== Negative-mode polar metabolite profile of honey bee (Apis mellifera) eggs across field apiaries and collection dates ==

Freshly laid eggs were taken from queens in field colonies of three beekeepers: two in British Columbia sampled in mid-May and mid-June, and one in Alberta sampled in late June. The pooled eggs were extracted with methanol and methyl tert-butyl ether, and the polar phase was analysed by reversed-phase LC-MS in negative ion mode. Egg contents are provisioned by the queen, whose diet ultimately depends on the pollen and nectar foragers bring in.

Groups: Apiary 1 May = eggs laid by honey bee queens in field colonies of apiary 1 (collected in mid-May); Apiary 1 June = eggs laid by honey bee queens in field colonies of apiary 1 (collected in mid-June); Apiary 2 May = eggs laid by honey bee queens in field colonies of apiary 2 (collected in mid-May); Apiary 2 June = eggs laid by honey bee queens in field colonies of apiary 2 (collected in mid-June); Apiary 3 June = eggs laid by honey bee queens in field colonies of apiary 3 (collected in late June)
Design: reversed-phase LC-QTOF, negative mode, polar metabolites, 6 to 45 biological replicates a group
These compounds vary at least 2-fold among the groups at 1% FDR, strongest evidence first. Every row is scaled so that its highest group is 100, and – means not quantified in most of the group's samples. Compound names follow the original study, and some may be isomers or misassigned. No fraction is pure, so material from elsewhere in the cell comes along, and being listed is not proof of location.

Maltotetraose; Apiary 1 May = 23, Apiary 1 June = 57, Apiary 2 May = 21, Apiary 2 June = 86, Apiary 3 June = 100
Dicoumaroylspermidine; Apiary 1 May = 16, Apiary 1 June = 19, Apiary 2 May = 14, Apiary 2 June = 64, Apiary 3 June = 100
LPE 18:1; Apiary 1 May = 41, Apiary 1 June = 42, Apiary 2 May = 62, Apiary 2 June = 66, Apiary 3 June = 100
Hydroxysuberic acid; Apiary 1 May = 36, Apiary 1 June = 30, Apiary 2 May = 34, Apiary 2 June = 88, Apiary 3 June = 100
Kaempferol 3-O-sophoroside; Apiary 1 May = 41, Apiary 1 June = 36, Apiary 2 May = 44, Apiary 2 June = 54, Apiary 3 June = 100
Hydroxysebacic acid; Apiary 1 May = 40, Apiary 1 June = 40, Apiary 2 May = 40, Apiary 2 June = 80, Apiary 3 June = 100
LPS 21:0; Apiary 1 May = 54, Apiary 1 June = 46, Apiary 2 May = 80, Apiary 2 June = 81, Apiary 3 June = 100

Several compounds of plant and pollen origin are highest in the late-June Alberta eggs and higher in June than in May at apiary 2. These include dicoumaroylspermidine, a phenolamide characteristic of pollen coats, the flavonoid glycoside kaempferol 3-O-sophoroside, and maltotetraose. This fits transfer of dietary compounds from the queen into the egg, but date and apiary are confounded with separate sampling trips.